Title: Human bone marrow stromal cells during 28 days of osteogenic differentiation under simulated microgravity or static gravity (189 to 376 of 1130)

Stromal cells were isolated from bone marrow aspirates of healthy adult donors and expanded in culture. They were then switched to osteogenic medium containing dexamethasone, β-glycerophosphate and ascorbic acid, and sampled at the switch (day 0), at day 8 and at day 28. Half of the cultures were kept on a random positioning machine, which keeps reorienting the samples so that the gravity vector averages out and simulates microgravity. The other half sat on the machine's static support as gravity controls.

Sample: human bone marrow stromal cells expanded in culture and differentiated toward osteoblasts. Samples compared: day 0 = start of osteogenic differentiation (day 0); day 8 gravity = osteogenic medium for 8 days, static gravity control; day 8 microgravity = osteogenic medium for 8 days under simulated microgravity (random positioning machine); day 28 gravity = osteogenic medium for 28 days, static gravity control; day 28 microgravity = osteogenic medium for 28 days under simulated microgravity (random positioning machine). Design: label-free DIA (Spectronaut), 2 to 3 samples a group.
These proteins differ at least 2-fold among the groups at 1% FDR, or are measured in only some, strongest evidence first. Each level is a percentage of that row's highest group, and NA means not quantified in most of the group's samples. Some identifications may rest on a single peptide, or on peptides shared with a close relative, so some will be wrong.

gene,protein id,protein name,day 0,day 8 gravity,day 8 microgravity,day 28 gravity,day 28 microgravity
MICALL2,Q8IY33,MICAL-like protein 2,15,60,20,81,100
XIRP1,Q702N8,Xin actin-binding repeat-containing protein 1,7,22,25,19,100
PRKG1,Q13976,cGMP-dependent protein kinase 1,21,42,41,100,84
TMT1A,Q9H8H3,Thiol S-methyltransferase TMT1A,20,26,19,100,55
H1-4,P10412,Histone H1.4,100,12,15,42,47
MT-ND5,P03915,NADH-ubiquinone oxidoreductase chain 5,100,9,NA,18,NA
MCM2,P49736,DNA replication licensing factor MCM2,100,4,10,32,13
IGF2R,P11717,Cation-independent mannose-6-phosphate receptor,100,44,16,49,47
DNMT1,P26358,DNA (cytosine-5)-methyltransferase 1,100,16,15,19,23
KDELR3,O43731,ER lumen protein-retaining receptor 3,100,16,10,20,14
CAD,P27708,Multifunctional protein CAD,100,36,20,63,62
FBLIM1,Q8WUP2,Filamin-binding LIM protein 1,20,82,97,76,100
AKR1C1,Q04828,Aldo-keto reductase family 1 member C1,21,100,54,66,69
SGSH,P51688,N-sulphoglucosamine sulphohydrolase,23,90,88,82,100
GPNMB,Q14956,Transmembrane glycoprotein NMB,28,27,18,100,62
FTL,P02792,Ferritin light chain,15,29,24,100,89
BCLAF1,Q9NYF8,Bcl-2-associated transcription factor 1,100,12,NA,13,15
NNMT,P40261,Nicotinamide N-methyltransferase,20,100,81,93,77
AHNAK,Q09666,Neuroblast differentiation-associated protein AHNAK,91,64,13,100,75
ABCC1,P33527,Multidrug resistance-associated protein 1,100,60,16,73,46
COL6A1,P12109,Collagen alpha-1(VI) chain,45,24,19,71,100
EPPK1,P58107,Epiplakin,76,32,6,100,34
MCAM,P43121,Cell surface glycoprotein MUC18,14,91,74,100,59
DDX39A,O00148,ATP-dependent RNA helicase DDX39A,100,8,20,17,20
SOAT1,P35610,Sterol O-acyltransferase 1,100,24,15,27,18
SLC39A14,Q15043,Metal cation symporter ZIP14,100,31,16,28,14
NOC2L,Q9Y3T9,Nucleolar complex protein 2 homolog,100,15,18,30,28
PDGFRA,P16234,Platelet-derived growth factor receptor alpha,100,33,15,47,45
CKB,P12277,Creatine kinase B-type,21,54,43,72,100
MAOB,P27338,Amine oxidase [flavin-containing] B,14,48,35,100,67
EFEMP2,O95967,EGF-containing fibulin-like extracellular matrix protein 2,15,67,51,100,85
STT3A,P46977,Dolichyl-diphosphooligosaccharide--protein glycosyltransferase subunit STT3A,100,45,14,54,27
GLG1,Q92896,Golgi apparatus protein 1,100,28,14,42,33
HUWE1,Q7Z6Z7,E3 ubiquitin-protein ligase HUWE1,100,47,12,93,72
CNDP2,Q96KP4,Cytosolic non-specific dipeptidase,9,54,25,40,100
FASN,P49327,Fatty acid synthase,91,53,23,100,72
TGM2,P21980,Protein-glutamine gamma-glutamyltransferase 2,43,100,88,22,35
ALDH6A1,Q02252,"Methylmalonate-semialdehyde/malonate-semialdehyde dehydrogenase [acylating], mitochondrial",23,51,43,100,71
CD47,Q08722,Leukocyte surface antigen CD47,75,43,22,100,49
AEBP1,Q8IUX7,Adipocyte enhancer-binding protein 1,22,22,12,100,100
NT5DC3,Q86UY8,5'-nucleotidase domain-containing protein 3,24,57,100,57,81
CTHRC1,Q96CG8,Collagen triple helix repeat-containing protein 1,100,44,21,60,44
PDLIM2,Q96JY6,PDZ and LIM domain protein 2,25,78,88,84,100
SLC35E1,Q96K37,Solute carrier family 35 member E1,100,24,14,49,19
ARSB,P15848,Arylsulfatase B,23,70,75,87,100
PROS1,P07225,Vitamin K-dependent protein S,11,75,100,48,58
PRSS23,O95084,Serine protease 23,12,100,73,52,29
SRSF3,P84103,Serine/arginine-rich splicing factor 3,76,12,12,100,51
ATP2B1,P20020,Plasma membrane calcium-transporting ATPase 1,100,68,20,95,45
BST1,Q10588,ADP-ribosyl cyclase/cyclic ADP-ribose hydrolase 2,18,100,77,62,77
UBR4,Q5T4S7,E3 ubiquitin-protein ligase UBR4,100,47,14,64,57
STOM,P27105,Stomatin,16,28,16,100,28
ANKH,Q9HCJ1,Mineralization regulator ANKH,100,10,37,53,61
LAMP2,P13473,Lysosome-associated membrane glycoprotein 2,100,20,15,48,31
NUDCD2,Q8WVJ2,NudC domain-containing protein 2,9,59,100,37,39
SLC7A1,P30825,High affinity cationic amino acid transporter 1,100,19,25,NA,6
PDLIM5,Q96HC4,PDZ and LIM domain protein 5,27,88,94,87,100
FEN1,P39748,Flap endonuclease 1,100,18,36,18,36
CNN2,Q99439,Calponin-2,25,85,77,100,100
GPC1,P35052,Glypican-1,17,92,87,100,83
TNS1,A0A2R8Y4T1,Tensin-1,25,62,51,85,100
PTTG1IP,P53801,Pituitary tumor-transforming gene 1 protein-interacting protein,100,18,13,28,17
EPDR1,Q9UM22,Mammalian ependymin-related protein 1,25,52,48,100,86
MBOAT7,Q96N66,Membrane-bound acylglycerophosphatidylinositol O-acyltransferase MBOAT7,100,61,21,57,48
TAGLN,Q01995,Transgelin,23,93,100,74,98
AGL,P35573,Glycogen debranching enzyme,25,51,44,100,78
XPO5,Q9HAV4,Exportin-5,14,100,97,34,49
UGP2,Q16851,UTP--glucose-1-phosphate uridylyltransferase,26,100,88,80,74
TMEM106B,Q9NUM4,Transmembrane protein 106B,100,36,26,19,11
TXNRD1,Q16881,"Thioredoxin reductase 1, cytoplasmic",28,100,94,61,66
FBLN5,Q9UBX5,Fibulin-5,NA,23,21,56,100
SPP2,Q13103,Secreted phosphoprotein 24,11,94,100,33,59
NAGLU,P54802,Alpha-N-acetylglucosaminidase,24,41,66,69,100
LPCAT4,Q643R3,Lysophospholipid acyltransferase LPCAT4,100,15,10,26,22
GBE1,Q04446,"1,4-alpha-glucan-branching enzyme",27,63,81,100,88
P4HA1,P13674,Prolyl 4-hydroxylase subunit alpha-1,100,40,33,29,23
CHD4,Q14839,Chromodomain-helicase-DNA-binding protein 4,100,19,16,65,61
TTC7A,Q9ULT0,Tetratricopeptide repeat protein 7A,10,100,55,14,48
GOLGA4,Q13439,Golgin subfamily A member 4,100,16,NA,57,47
NUCKS1,Q9H1E3,Nuclear ubiquitous casein and cyclin-dependent kinase substrate 1,100,14,NA,45,20
THBS1,P07996,Thrombospondin-1,25,77,61,84,100
PBLD,P30039,Phenazine biosynthesis-like domain-containing protein,19,46,54,57,100
NCAPG,Q9BPX3,Condensin complex subunit 3,100,NA,NA,8,NA
GLUL,P15104,Glutamine synthetase,8,41,42,100,47
TMEM63A,O94886,Mechanosensitive cation channel TMEM63A,93,53,23,100,41
FGD4,Q96M96,"FYVE, RhoGEF and PH domain-containing protein 4",15,96,100,75,87
NIBAN1,Q9BZQ8,Protein Niban 1,100,37,35,8,23
DPYS,Q14117,Dihydropyrimidinase,6,100,92,19,6
SRSF1,Q07955,Serine/arginine-rich splicing factor 1,100,NA,12,42,24
ERMP1,Q7Z2K6,Endoplasmic reticulum metallopeptidase 1,88,38,14,100,37
DHCR7,Q9UBM7,7-dehydrocholesterol reductase,100,28,21,39,39
OSM,B5MC70,Oncostatin M,100,30,50,12,25
SON,P18583,Protein SON,100,25,13,41,30
MCM4,P33991,DNA replication licensing factor MCM4,95,50,100,NA,8
PDLIM7,Q9NR12,PDZ and LIM domain protein 7,29,88,94,80,100
ITPK1,Q13572,Inositol-tetrakisphosphate 1-kinase,23,74,74,78,100
IGF2BP1,Q9NZI8,Insulin-like growth factor 2 mRNA-binding protein 1,21,29,35,61,100
GPC4,O75487,Glypican-4,20,88,66,100,65
AKR1C2,P52895,Aldo-keto reductase family 1 member C2,23,100,60,66,68
TRA2B,P62995,Transformer-2 protein homolog beta,100,17,15,14,8
BMS1,Q14692,Ribosome biogenesis protein BMS1 homolog,100,17,NA,25,15
SLC12A4,Q9UP95,Solute carrier family 12 member 4,100,42,14,54,19
CERCAM,Q5T4B2,Inactive glycosyltransferase 25 family member 3,100,30,40,14,35
HDGFL2,Q7Z4V5,Hepatoma-derived growth factor-related protein 2,100,NA,NA,10,NA
VWA5A,O00534,von Willebrand factor A domain-containing protein 5A,81,56,20,100,60
WNK1,Q9H4A3,Serine/threonine-protein kinase WNK1,75,73,19,100,95
PHKA1,P46020,"Phosphorylase b kinase regulatory subunit alpha, skeletal muscle isoform",25,75,87,90,100
HSPB7,Q9UBY9,Heat shock protein beta-7,16,47,100,59,47
SDCBP,O00560,Syntenin-1,100,26,19,36,31
SLC3A2,P08195,Amino acid transporter heavy chain SLC3A2,100,50,70,24,26
CYB5A,P00167,Cytochrome b5,19,49,40,100,80
PSPH,P78330,Phosphoserine phosphatase,100,47,43,28,20
RRP12,Q5JTH9,RRP12-like protein,100,21,22,26,21
GOLT1B,Q9Y3E0,Vesicle transport protein GOT1B,100,22,9,54,27
B4GALT1,P15291,"Beta-1,4-galactosyltransferase 1",100,25,26,24,29
SPOCK1,Q08629,Testican-1,100,26,23,47,66
PLEKHA1,Q9HB21,Pleckstrin homology domain-containing family A member 1,18,67,66,67,100
NUMA1,Q14980,Nuclear mitotic apparatus protein 1,100,38,23,46,42
SERPINI1,Q99574,Neuroserpin,100,NA,28,20,27
DNAJB4,Q9UDY4,DnaJ homolog subfamily B member 4,25,100,98,57,76
DKK1,O94907,Dickkopf-related protein 1,NA,100,45,30,13
ACACA,Q13085,Acetyl-CoA carboxylase 1,100,31,19,69,47
MRC2,Q9UBG0,C-type mannose receptor 2,85,58,25,100,90
KRT19,P08727,"Keratin, type I cytoskeletal 19",33,93,100,18,39
CDK11B,P21127,Cyclin-dependent kinase 11B,100,29,NA,27,21
SEC61A1,P61619,Protein transport protein Sec61 subunit alpha isoform 1,100,43,17,52,29
AK5,Q9Y6K8,Adenylate kinase isoenzyme 5,100,15,NA,NA,25
PDLIM4,P50479,PDZ and LIM domain protein 4,29,77,91,88,100
e9psi1,E9PSI1,Transmembrane 9 superfamily member,100,32,16,33,28
RBM39,Q14498,RNA-binding protein 39,100,21,12,41,33
ZYX,Q15942,Zyxin,25,68,100,53,80
GPD1L,Q8N335,Glycerol-3-phosphate dehydrogenase 1-like protein,26,37,30,100,69
PELP1,Q8IZL8,"Proline-, glutamic acid- and leucine-rich protein 1",100,21,20,48,40
SCARB2,Q14108,Lysosome membrane protein 2,100,41,24,73,42
SLC16A1,P53985,Monocarboxylate transporter 1,100,53,15,43,39
TCIRG1,Q13488,V-type proton ATPase 116 kDa subunit a 3,100,44,23,45,36
TNKS1BP1,Q9C0C2,182 kDa tankyrase-1-binding protein,41,77,29,90,100
FLNA,P21333,Filamin-A,35,64,30,96,100
SLC35A2,P78381,UDP-galactose translocator,100,32,12,41,22
DHCR24,Q15392,Delta(24)-sterol reductase,89,18,16,100,41
FHOD1,Q9Y613,FH1/FH2 domain-containing protein 1,100,30,27,47,33
SUPT6H,Q7KZ85,Transcription elongation factor SPT6,16,98,100,30,52
ATP2B4,P23634,Plasma membrane calcium-transporting ATPase 4,93,82,22,100,50
PYGL,P06737,"Glycogen phosphorylase, liver form",23,61,54,100,79
MOXD1,Q6UVY6,DBH-like monooxygenase protein 1,48,23,28,100,92
FKBP4,Q02790,Peptidyl-prolyl cis-trans isomerase FKBP4,100,60,36,28,21
GLS,O94925,"Glutaminase kidney isoform, mitochondrial",30,100,83,72,74
SIDT2,Q8NBJ9,SID1 transmembrane family member 2,100,75,20,75,36
IFI16,Q16666,Gamma-interferon-inducible protein 16,100,29,29,31,32
ATP2C1,P98194,Calcium-transporting ATPase type 2C member 1,100,54,23,51,25
ALG3,Q92685,"Dol-P-Man:Man(5)GlcNAc(2)-PP-Dol alpha-1,3-mannosyltransferase",100,42,14,66,27
STEAP3,Q658P3,Metalloreductase STEAP3,100,23,20,81,65
YIPF5,Q969M3,Protein YIPF5,100,55,19,65,43
P4HA2,O15460,Prolyl 4-hydroxylase subunit alpha-2,100,25,25,28,27
SQOR,Q9Y6N5,"Sulfide:quinone oxidoreductase, mitochondrial",31,100,89,88,89
SLC4A7,Q9Y6M7,Sodium bicarbonate cotransporter 3,100,14,NA,26,NA
CD151,P48509,CD151 antigen,89,100,24,92,19
IGFBP3,P17936,Insulin-like growth factor-binding protein 3,21,67,97,68,100
ACTB,P60709,"Actin, cytoplasmic 1",18,46,100,80,94
ABCC3,O15438,ATP-binding cassette sub-family C member 3,22,60,NA,100,50
SUMO2,P61956,Small ubiquitin-related modifier 2,28,81,86,98,100
PALM2AKAP2,Q9Y2D5,PALM2-AKAP2 fusion protein,25,100,46,57,59
AOX1,Q06278,Aldehyde oxidase,29,54,42,100,97
ATP13A1,Q9HD20,Endoplasmic reticulum transmembrane helix translocase,100,35,10,11,30
RAB4B,P61018,Ras-related protein Rab-4B,51,28,12,49,100
TMPO,P42167,"Lamina-associated polypeptide 2, isoforms beta/gamma",100,41,46,30,40
PLXNA1,Q9UIW2,Plexin-A1,100,39,22,44,31
NCSTN,Q92542,Nicastrin,100,61,31,69,59
JMJD6,Q6NYC1,Bifunctional arginine demethylase and lysyl-hydroxylase JMJD6,100,NA,NA,18,NA
PI4K2A,Q9BTU6,Phosphatidylinositol 4-kinase type 2-alpha,100,18,29,36,41
COL6A6,A6NMZ7,Collagen alpha-6(VI) chain,26,100,97,73,71
COL4A1,P02462,Collagen alpha-1(IV) chain,22,68,37,100,79
FKBP1A,P62942,Peptidyl-prolyl cis-trans isomerase FKBP1A,26,73,90,60,100
AMDHD2,Q9Y303,N-acetylglucosamine-6-phosphate deacetylase,37,29,37,100,88
ABAT,P80404,"4-aminobutyrate aminotransferase, mitochondrial",17,24,NA,100,32
TOP1,P11387,DNA topoisomerase 1,100,19,13,39,11
TAGLN2,P37802,Transgelin-2,26,87,77,80,100
CEBPD,P49716,CCAAT/enhancer-binding protein delta,27,100,76,94,87
PDXK,O00764,Pyridoxal kinase,28,75,80,90,100
PTPRM,P28827,Receptor-type tyrosine-protein phosphatase mu,29,53,34,100,73
SLC30A1,Q9Y6M5,Proton-coupled zinc antiporter SLC30A1,100,42,16,38,26
PIGG,Q5H8A4,"GPI ethanolamine phosphate transferase 2, catalytic subunit",100,14,NA,28,NA
BGN,P21810,Biglycan,44,30,20,100,82
NRCAM,Q92823,Neuronal cell adhesion molecule,NA,100,53,13,22
XPO6,Q96QU8,Exportin-6,100,21,30,28,14
FYN,P06241,Tyrosine-protein kinase Fyn,14,62,29,67,100
MAMDC2,Q7Z304,MAM domain-containing protein 2,100,33,31,13,15
ALAD,P13716,Delta-aminolevulinic acid dehydratase,29,50,41,100,75